Whole-cell proteome of budding yeast under DTT- or tunicamycin-induced ER stress (rows 1–193 of 387)

Saccharomyces cerevisiae cells growing in synthetic glucose medium were left untreated, exposed to 8 mM DTT for 2 h, or exposed to 2 µg/ml tunicamycin for 3 h. The cells were then converted to spheroplasts and gently lysed, and the whole homogenate was analysed. DTT reduces disulfide bonds and so blocks oxidative folding in the endoplasmic reticulum, while tunicamycin prevents N-linked glycosylation by inhibiting the first step of glycan assembly. Both cause misfolded proteins to build up in the ER and switch on the unfolded protein response.

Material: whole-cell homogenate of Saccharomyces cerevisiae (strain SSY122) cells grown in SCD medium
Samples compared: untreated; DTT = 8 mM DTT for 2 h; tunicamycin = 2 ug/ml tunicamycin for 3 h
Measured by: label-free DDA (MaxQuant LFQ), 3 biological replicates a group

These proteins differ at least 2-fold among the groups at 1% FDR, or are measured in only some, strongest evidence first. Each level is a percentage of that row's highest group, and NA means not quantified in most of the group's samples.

Probable family 17 glucosidase SCW10 (SCW10) [Q04951]: untreated = 2, DTT = 100, tunicamycin = 22; Regulatory protein ADR1 (ADR1) [P07248]: untreated = 1, DTT = 23, tunicamycin = 100; Hydroxymethylpyrimidine/phosphomethylpyrimidine kinase THI20 (THI20) [Q08224]: untreated = 3, DTT = 63, tunicamycin = 100; Alcohol dehydrogenase 4 (ADH4) [P10127]: untreated = 2, DTT = 53, tunicamycin = 100; Transaminated amino acid decarboxylase (ARO10) [Q06408]: untreated = 4, DTT = 57, tunicamycin = 100; Glutathione hydrolase proenzyme (ECM38) [Q05902]: untreated = 3, DTT = 23, tunicamycin = 100; Inositol-3-phosphate synthase (INO1) [P11986]: untreated = 3, DTT = 27, tunicamycin = 100; Aspartic proteinase 3 (YPS1) [P32329]: untreated = 3, DTT = 56, tunicamycin = 100; Iron-sulfur assembly protein 2 (ISA2) [Q12425]: untreated = NA, DTT = 100, tunicamycin = 4; Heat shock protein 26 (HSP26) [P15992]: untreated = 4, DTT = 87, tunicamycin = 100; Heat shock protein homolog SSE2 (SSE2) [P32590]: untreated = 5, DTT = 50, tunicamycin = 100; DnaJ-like chaperone JEM1 (JEM1) [P40358]: untreated = 6, DTT = 59, tunicamycin = 100; Glucan 1,3-beta-glucosidase I/II (EXG1) [P23776]: untreated = 4, DTT = 100, tunicamycin = 95; Pyruvate kinase 2 (PYK2) [P52489]: untreated = 3, DTT = 47, tunicamycin = 100; NADPH-dependent alpha-keto amide reductase (YDL124W) [Q07551]: untreated = 10, DTT = 94, tunicamycin = 100; Endoplasmic oxidoreductin-1 (ERO1) [Q03103]: untreated = 11, DTT = 81, tunicamycin = 100; Heat shock protein SSA4 (SSA4) [P22202]: untreated = 3, DTT = 100, tunicamycin = 35; Protein COS6 (COS6) [P53344]: untreated = 9, DTT = 100, tunicamycin = 84.
Probable secreted beta-glucosidase SIM1 (SIM1) [P40472]: untreated = 7, DTT = 100, tunicamycin = 21; Putative zinc metalloproteinase YIL108W (YIL108W) [P40483]: untreated = 12, DTT = 53, tunicamycin = 100; ATPase-stabilizing factor 15 kDa protein (STF2) [P16965]: untreated = 7, DTT = 57, tunicamycin = 100; Glyceraldehyde-3-phosphate dehydrogenase 1 (TDH1) [P00360]: untreated = 9, DTT = 100, tunicamycin = 77; GPI ethanolamine phosphate transferase 1 (MCD4) [P36051]: untreated = 14, DTT = 79, tunicamycin = 100; NAD-specific glutamate dehydrogenase (GDH2) [P33327]: untreated = 7, DTT = 68, tunicamycin = 100; Calcium-transporting ATPase 2 (PMC1) [P38929]: untreated = 6, DTT = 100, tunicamycin = 83; Heat shock protein 42 (HSP42) [Q12329]: untreated = 8, DTT = 79, tunicamycin = 100; Cell wall mannoprotein CIS3 (CIS3) [P47001]: untreated = 11, DTT = 100, tunicamycin = 31; Ubiquitin-conjugating enzyme E2-24 kDa (UBC8) [P28263]: untreated = 11, DTT = 100, tunicamycin = 87; Uncharacterized protein YHR097C (YHR097C) [P38809]: untreated = 10, DTT = 86, tunicamycin = 100; Cell wall mannoprotein PST1 (PST1) [Q12355]: untreated = 10, DTT = 41, tunicamycin = 100; Glycerol-3-phosphate dehydrogenase, mitochondrial (GUT2) [P32191]: untreated = 23, DTT = 11, tunicamycin = 100; Cerevisin (PRB1) [P09232]: untreated = 11, DTT = 56, tunicamycin = 100; Transposon Ty2-DR1 Gag-Pol polyprotein (TY2B-DR1) [Q12472]: untreated = 16, DTT = 100, tunicamycin = 85; Uridine nucleosidase (URH1) [Q04179]: untreated = 16, DTT = 82, tunicamycin = 100; Copper transport protein CTR1 (CTR1) [P49573]: untreated = 34, DTT = 100, tunicamycin = 11; Axial budding pattern protein 2 (AXL2) [P38928]: untreated = 8, DTT = 82, tunicamycin = 100.
NPC intracellular sterol transporter 1-related protein 1 (NCR1) [Q12200]: untreated = 6, DTT = 100, tunicamycin = 52; Calcium/calmodulin-dependent protein kinase II (CMK2) [P22517]: untreated = 10, DTT = 100, tunicamycin = 77; Carbamoyl phosphate synthase arginine-specific small chain (CPA1) [P07258]: untreated = 100, DTT = 32, tunicamycin = 14; Endoplasmic reticulum chaperone BiP (KAR2) [P16474]: untreated = 18, DTT = 72, tunicamycin = 100; Bud site selection protein 20 (BUD20) [Q08004]: untreated = 100, DTT = 13, tunicamycin = 5; Protein PUN1 (PUN1) [Q06991]: untreated = 18, DTT = 56, tunicamycin = 100; Uncharacterized glycosyl hydrolase YBR056W (YBR056W) [P38081]: untreated = 13, DTT = 87, tunicamycin = 100; High-affinity hexose transporter HXT7 (HXT7/HXT6) [P39004]: untreated = 100, DTT = 27, tunicamycin = 11; Nucleotide exchange factor SIL1 (SIL1) [Q08199]: untreated = 8, DTT = 74, tunicamycin = 100; Probable family 17 glucosidase SCW4 (SCW4) [P53334]: untreated = 23, DTT = 100, tunicamycin = 17; Syntaxin PEP12 (PEP12) [P32854]: untreated = 9, DTT = 100, tunicamycin = 78; Probable secreted beta-glucosidase UTH1 (UTH1) [P36135]: untreated = 17, DTT = 100, tunicamycin = 21; Protein SDS24 (SDS24) [P38314]: untreated = 16, DTT = 100, tunicamycin = 77; Glucokinase-1 (GLK1) [P17709]: untreated = 16, DTT = 72, tunicamycin = 100; Cytochrome c oxidase subunit 12, mitochondrial (COX12) [Q01519]: untreated = 100, DTT = 13, tunicamycin = 72; Protein COS1 (COS1/YIR043C) [P53822]: untreated = 15, DTT = 100, tunicamycin = 81; Congo red hypersensitive protein 1 (CRH1) [P53301]: untreated = 19, DTT = 90, tunicamycin = 100; Protein PRY2 (PRY2) [P36110]: untreated = NA, DTT = 100, tunicamycin = 13.
2-deoxyglucose-6-phosphate phosphatase 2 (DOG2) [P38773]: untreated = 13, DTT = 99, tunicamycin = 100; Uncharacterized protein YMR315W (YMR315W) [Q04869]: untreated = 22, DTT = 100, tunicamycin = 92; Stress protein DDR48 (DDR48) [P18899]: untreated = 16, DTT = 97, tunicamycin = 100; Ribosome biogenesis protein NSA2 (NSA2) [P40078]: untreated = 100, DTT = 14, tunicamycin = 35; Transposon Ty2-LR1 Gag-Pol polyprotein (TY2B-LR1) [P0C2J3]: untreated = 14, DTT = 100, tunicamycin = 14; Probable 26S proteasome regulatory subunit p27 (NAS2) [P40555]: untreated = 11, DTT = 89, tunicamycin = 100; Glutamate decarboxylase (GAD1) [Q04792]: untreated = 10, DTT = 100, tunicamycin = 80; Oligomycin resistance ATP-dependent permease YOR1 (YOR1) [P53049]: untreated = 8, DTT = 100, tunicamycin = 47; ADP-ribosylation factor-binding protein GGA1 (GGA1) [Q06336]: untreated = 12, DTT = 91, tunicamycin = 100; Protein ORM2 (ORM2) [Q06144]: untreated = 19, DTT = 52, tunicamycin = 100; Uncharacterized membrane glycoprotein YNR066C (YNR066C) [P53752]: untreated = 10, DTT = 17, tunicamycin = 100; Auxilin-like clathrin uncoating factor SWA2 (SWA2) [Q06677]: untreated = 10, DTT = 100, tunicamycin = 87; Carboxypeptidase Y inhibitor (TFS1) [P14306]: untreated = 13, DTT = 77, tunicamycin = 100; Flavin carrier protein 1 (FLC1) [Q08967]: untreated = 10, DTT = 61, tunicamycin = 100; Probable circularly permuted 1,3-beta-glucanase TOS1 (TOS1) [P38288]: untreated = 26, DTT = 100, tunicamycin = 96; Heme-binding protein HMX1 (HMX1) [P32339]: untreated = 18, DTT = 13, tunicamycin = 100; Glutamine--fructose-6-phosphate aminotransferase [isomerizing] (GFA1) [P14742]: untreated = 27, DTT = 76, tunicamycin = 100; 4-aminobutyrate aminotransferase (UGA1) [P17649]: untreated = 24, DTT = 86, tunicamycin = 100.
Regulator of V-ATPase in vacuolar membrane protein 1 (RAV1) [P47104]: untreated = 16, DTT = 100, tunicamycin = 78; Uncharacterized protein YGR237C (YGR237C) [P50089]: untreated = 8, DTT = 100, tunicamycin = 53; Vacuolar transporter chaperone 3 complex subunit 3 (VTC3) [Q02725]: untreated = 19, DTT = 93, tunicamycin = 100; GID complex subunit 1 (VID30) [P53076]: untreated = 10, DTT = 77, tunicamycin = 100; Protease B inhibitor 2 (PBI2) [P0CT04]: untreated = 25, DTT = 60, tunicamycin = 100; Initiation-specific alpha-1,6-mannosyltransferase (OCH1) [P31755]: untreated = 17, DTT = 100, tunicamycin = 71; Glycerophosphocholine phosphodiesterase GDE1 (GDE1) [Q02979]: untreated = 12, DTT = 73, tunicamycin = 100; Squalene epoxidase ERG1 (ERG1) [P32476]: untreated = 100, DTT = 20, tunicamycin = 44; Succinate--CoA ligase [ADP-forming] subunit beta, mitochondrial (LSC2) [P53312]: untreated = 25, DTT = 51, tunicamycin = 100; Protein disulfide-isomerase EUG1 (EUG1) [P32474]: untreated = 23, DTT = 92, tunicamycin = 100; Uncharacterized protein YDR391C (YDR391C) [Q04170]: untreated = 10, DTT = 90, tunicamycin = 100; Autophagy-related protein 19 (ATG19) [P35193]: untreated = 14, DTT = 100, tunicamycin = 74; Suppressor protein MPT5 (MPT5) [P39016]: untreated = 11, DTT = 99, tunicamycin = 100; Probable ADP-ribose 1''-phosphate phosphatase YML087W (YMR087W) [Q04299]: untreated = 12, DTT = 93, tunicamycin = 100; Regulator of calcineurin 2 (RCN2) [Q12044]: untreated = 26, DTT = 100, tunicamycin = 87; [PSI+] inducibility protein 3 (PIN3) [Q06449]: untreated = 22, DTT = 100, tunicamycin = 86; F(1)-ATPase inhibitor STF1, mitochondrial (STF1) [P01098]: untreated = 17, DTT = 41, tunicamycin = 100; Protein disulfide-isomerase (PDI1) [P17967]: untreated = 24, DTT = 66, tunicamycin = 100.
Ribonucleoside-diphosphate reductase large chain 1 (RNR1) [P21524]: untreated = 100, DTT = 26, tunicamycin = 28; Enolase 1 (ENO1) [P00924]: untreated = 28, DTT = 65, tunicamycin = 100; Cytochrome c oxidase subunit 13, mitochondrial (COX13) [P32799]: untreated = 87, DTT = 15, tunicamycin = 100; Uncharacterized protein YGR122W (YGR122W) [P53272]: untreated = 14, DTT = 61, tunicamycin = 100; DNA-3-methyladenine glycosylase (MAG1) [P22134]: untreated = 13, DTT = 100, tunicamycin = 47; Pheromone-regulated membrane protein 5 (PRM5) [P40476]: untreated = NA, DTT = 100, tunicamycin = 10; Cytochrome c oxidase subunit 9, mitochondrial (COX9) [P07255]: untreated = 100, DTT = 25, tunicamycin = 100; Indoleamine 2,3-dioxygenase (BNA2) [P47125]: untreated = NA, DTT = 23, tunicamycin = 100; Dolichyl-phosphate-mannose--protein mannosyltransferase 3 (PMT3) [P47190]: untreated = 17, DTT = 88, tunicamycin = 100; Glutathione S-transferase omega-like 2 (ECM4) [P36156]: untreated = 16, DTT = 51, tunicamycin = 100; Ferric/cupric reductase transmembrane component 1 (FRE1) [P32791]: untreated = 39, DTT = 100, tunicamycin = 19; NADPH dehydrogenase 2 (OYE2) [Q03558]: untreated = 29, DTT = 100, tunicamycin = 73; Thiamine biosynthetic bifunctional enzyme (THI6) [P41835]: untreated = 16, DTT = 100, tunicamycin = 90; Dicarboxylic amino acid permease (DIP5) [P53388]: untreated = 100, DTT = 64, tunicamycin = 20; NADPH-dependent aldose reductase GRE3 (GRE3) [P38715]: untreated = 31, DTT = 80, tunicamycin = 100; Barrierpepsin (BAR1) [P12630]: untreated = 18, DTT = 100, tunicamycin = 84; Serine/threonine-protein kinase RIO1 (RIO1) [Q12196]: untreated = 100, DTT = 56, tunicamycin = 16; Mitochondrial protein PET191 (PET191) [Q02772]: untreated = 100, DTT = 16, tunicamycin = 75.
Cytochrome c oxidase assembly factor 6 (COA6) [Q3E846]: untreated = 80, DTT = 21, tunicamycin = 100; Uncharacterized membrane glycoprotein YNR065C (YNR065C) [P53751]: untreated = 20, DTT = 21, tunicamycin = 100; Peroxiredoxin PRX1, mitochondrial (PRX1) [P34227]: untreated = 25, DTT = 57, tunicamycin = 100; Protein SDA1 (SDA1) [P53313]: untreated = 100, DTT = 44, tunicamycin = 20; Uncharacterized protein YOR020W-A (YOR020W-A) [Q3E824]: untreated = 29, DTT = 70, tunicamycin = 100; Aldehyde dehydrogenase [NAD(P)+] 1 (ALD2) [P47771]: untreated = 19, DTT = 100, tunicamycin = 83; Alpha-1,2 mannosyltransferase KTR1 (KTR1) [P27810]: untreated = 31, DTT = 86, tunicamycin = 100; Glyoxalase I (GLO1) [P50107]: untreated = 29, DTT = 100, tunicamycin = 51; Protein ECM21 (ECM21) [P38167]: untreated = 22, DTT = 91, tunicamycin = 100; Transposon Ty2-C Gag polyprotein (TY2A-C) [P25383]: untreated = 12, DTT = 100, tunicamycin = 39; Homocysteine/cysteine synthase (MET17) [P06106]: untreated = 33, DTT = 31, tunicamycin = 100; Protein disulfide-isomerase MPD1 (MPD1) [Q12404]: untreated = 25, DTT = 67, tunicamycin = 100; Nucleolar protein 4 (NOP4) [P37838]: untreated = 100, DTT = 42, tunicamycin = 28; Uncharacterized oxidoreductase YJR096W (YJR096W) [P47137]: untreated = 21, DTT = 70, tunicamycin = 100; Zinc-dependent endopolyphosphatase (PPN2) [P40152]: untreated = 22, DTT = 48, tunicamycin = 100; Mitogen-activated protein kinase KSS1 (KSS1) [P14681]: untreated = 20, DTT = 100, tunicamycin = 40; UPF0768 protein YBL029C-A (YBL029C-A) [Q3E756]: untreated = 32, DTT = 54, tunicamycin = 100; Glutaredoxin-1 (GRX1) [P25373]: untreated = 36, DTT = 95, tunicamycin = 100.
Uridine permease (FUI1) [P38196]: untreated = 100, DTT = 38, tunicamycin = 18; Pre-rRNA-processing protein PNO1 (PNO1) [Q99216]: untreated = 100, DTT = 38, tunicamycin = 31; Peptidyl-prolyl cis-trans isomerase B (CPR2) [P23285]: untreated = 18, DTT = 60, tunicamycin = 100; Vacuolar aminopeptidase 1 (APE1) [P14904]: untreated = 33, DTT = 100, tunicamycin = 88; Phosphoglycerate mutase 3 (GPM3) [Q12326]: untreated = 68, DTT = 100, tunicamycin = 16; Fe-S cluster assembly protein DRE2 (DRE2) [P36152]: untreated = 100, DTT = 32, tunicamycin = 27; Protein PET10 (PET10) [P36139]: untreated = 41, DTT = 30, tunicamycin = 100; Prenylated Rab acceptor 1 (YIP3) [P53633]: untreated = 29, DTT = 56, tunicamycin = 100; Heat shock protein 70 homolog LHS1 (LHS1) [P36016]: untreated = 32, DTT = 76, tunicamycin = 100; Ribosome biogenesis protein SLX9 (SLX9) [P53251]: untreated = 100, DTT = 47, tunicamycin = 26; DnaJ-related protein SCJ1 (SCJ1) [P25303]: untreated = 31, DTT = 57, tunicamycin = 100; Succinate dehydrogenase [ubiquinone] iron-sulfur subunit, mitochondrial (SDH2) [P21801]: untreated = 57, DTT = 28, tunicamycin = 100; Probable serine/threonine-protein kinase HSL1 (HSL1) [P34244]: untreated = 27, DTT = 100, tunicamycin = 81; Non-SCF-type F-box protein ROY1 (ROY1) [Q04847]: untreated = 27, DTT = 97, tunicamycin = 100; Pheromone-regulated membrane protein 8 (PRM8) [P53174]: untreated = 19, DTT = 77, tunicamycin = 100; Translation machinery-associated protein 17 (TMA17) [Q12513]: untreated = 24, DTT = 51, tunicamycin = 100; Nicotinamide mononucleotide adenylyltransferase (POF1) [P25576]: untreated = 25, DTT = 98, tunicamycin = 100; Ubiquinone biosynthesis monooxygenase COQ6, mitochondrial (COQ6) [P53318]: untreated = 22, DTT = 71, tunicamycin = 100.
Nucleolar GTP-binding protein 2 (NOG2) [P53742]: untreated = 100, DTT = 52, tunicamycin = 36; Lysine-specific permease (LYP1) [P32487]: untreated = 80, DTT = 100, tunicamycin = 18; GID complex subunit 7 (GID7) [P25569]: untreated = 20, DTT = 100, tunicamycin = 97; Uncharacterized protein YBR085C-A (YBR085C-A) [O43137]: untreated = 33, DTT = 89, tunicamycin = 100; Sorting nexin-4 (SNX4) [P47057]: untreated = 31, DTT = 100, tunicamycin = 97; F(1)-ATPase inhibitor IF(1), mitochondrial (INH1) [P01097]: untreated = 68, DTT = 37, tunicamycin = 100; Manganese transporter SMF1 (SMF1) [P38925]: untreated = NA, DTT = 100, tunicamycin = 27; UPF0744 protein YSC83 (YSC83) [P32792]: untreated = 23, DTT = 69, tunicamycin = 100; Protein OPY2 (OPY2) [Q06810]: untreated = 31, DTT = 100, tunicamycin = 99; Outer mitochondrial transmembrane helix translocase (MSP1) [P28737]: untreated = 35, DTT = 91, tunicamycin = 100; Saccharopepsin (PEP4) [P07267]: untreated = 32, DTT = 100, tunicamycin = 80; Uncharacterized protein YNL134C (YNL134C) [P53912]: untreated = 38, DTT = 95, tunicamycin = 100; Protein PET54 (PET54) [P10834]: untreated = 22, DTT = 66, tunicamycin = 100; Chitin synthase export chaperone (CHS7) [P38843]: untreated = 29, DTT = 100, tunicamycin = 92; Uncharacterized trans-sulfuration enzyme YHR112C (YHR112C) [P38716]: untreated = 35, DTT = 70, tunicamycin = 100; Probable S-adenosylmethionine-dependent methyltransferase CRG1 (CRG1) [P38892]: untreated = NA, DTT = 43, tunicamycin = 100; Dehydrodolichyl diphosphate synthase complex subunit NUS1 (NUS1) [Q12063]: untreated = 33, DTT = 72, tunicamycin = 100; Killer toxin-resistance protein 5 (KRE5) [P22023]: untreated = 38, DTT = 77, tunicamycin = 100.
Mitogen-activated protein kinase SLT2/MPK1 (SLT2) [Q00772]: untreated = 33, DTT = 98, tunicamycin = 100; Putative 6-phosphofructo-2-kinase/fructose-2,6-bisphosphatase YLR345W (YLR345W) [Q06137]: untreated = 20, DTT = 53, tunicamycin = 100; Heat shock protein 104 (HSP104) [P31539]: untreated = 37, DTT = 100, tunicamycin = 92; Long chronological lifespan protein 2 (LCL2) [Q08045]: untreated = 20, DTT = 61, tunicamycin = 100; VPS10 homolog 2 (VTH2/VTH1) [P40890]: untreated = 36, DTT = 30, tunicamycin = 100; External NADH-ubiquinone oxidoreductase 1, mitochondrial (NDE1) [P40215]: untreated = 100, DTT = 40, tunicamycin = 87; ATP synthase subunit K, mitochondrial (ATP19) [P81451]: untreated = 74, DTT = 31, tunicamycin = 100; Cytosolic neutral trehalase (NTH1) [P32356]: untreated = 26, DTT = 75, tunicamycin = 100; NADPH-dependent aldehyde reductase ARI1 (ARI1) [P53111]: untreated = 40, DTT = 85, tunicamycin = 100; Mitochondrial import inner membrane translocase subunit TIM8 (TIM8) [P57744]: untreated = 100, DTT = 39, tunicamycin = 90; Deoxyribodipyrimidine photo-lyase, mitochondrial (PHR1) [P05066]: untreated = 100, DTT = 28, tunicamycin = 66; Lipid droplet hydrolase 1 (LDH1) [P38139]: untreated = 26, DTT = 100, tunicamycin = 77; Ribosome biogenesis protein RLP7 (RLP7) [P40693]: untreated = 100, DTT = 37, tunicamycin = 37; Ubiquitin fusion degradation protein 1 (UFD1) [P53044]: untreated = 37, DTT = 96, tunicamycin = 100; Mitochondrial import inner membrane translocase subunit TIM12 (TIM12) [P32830]: untreated = 66, DTT = 24, tunicamycin = 100; Mannose-6-phosphate isomerase (PMI40) [P29952]: untreated = 40, DTT = 82, tunicamycin = 100; Large ribosomal subunit protein eL36A (RPL36A) [P05745]: untreated = 100, DTT = 33, tunicamycin = 67; Dihydrofolate reductase (DFR1) [P07807]: untreated = 28, DTT = 53, tunicamycin = 100.
Uncharacterized protein MRP8 (MRP8) [P35719]: untreated = 38, DTT = 81, tunicamycin = 100; Serine/threonine-protein kinase STE11 (STE11) [P23561]: untreated = 31, DTT = 100, tunicamycin = 86; 12 kDa heat shock protein (HSP12) [P22943]: untreated = 20, DTT = 38, tunicamycin = 100; Ribosome production factor 1 (RPF1) [P38805]: untreated = 100, DTT = 46, tunicamycin = 37; Mitochondrial outer membrane protein OM45 (OM45) [P16547]: untreated = 21, DTT = 32, tunicamycin = 100; Ribosome biogenesis protein ALB1 (ALB1) [P47019]: untreated = 100, DTT = 35, tunicamycin = 29; Oxalate--CoA ligase (PCS60) [P38137]: untreated = 40, DTT = 64, tunicamycin = 100; Cytochrome c oxidase subunit 2 (COX2) [P00410]: untreated = 96, DTT = 30, tunicamycin = 100; Succinate dehydrogenase assembly factor 1, mitochondrial (SDH6) [Q3E785]: untreated = 25, DTT = 88, tunicamycin = 100; Endoplasmic reticulum transmembrane protein 1 (YET1) [P35723]: untreated = 38, DTT = 70, tunicamycin = 100; Uncharacterized protein YBR053C (YBR053C) [P38235]: untreated = 41, DTT = 95, tunicamycin = 100; Probable mannosyltransferase KTR4 (KTR4) [P38131]: untreated = 40, DTT = 93, tunicamycin = 100; Protein N-terminal amidase (NTA1) [P40354]: untreated = 25, DTT = 100, tunicamycin = 59.

ERO1 and the ER co-chaperone JEM1, both classic unfolded protein response targets, are low in untreated cells and high after either drug. Small heat shock proteins (HSP26, HSP42) and the Hsp70-family SSE2 also rise, pointing to a broader proteotoxic stress response. Several cell wall glucanases and mannoproteins (SCW10, SIM1, CIS3) peak after DTT but much less after tunicamycin, which is consistent with the two drugs disturbing ER folding in different ways.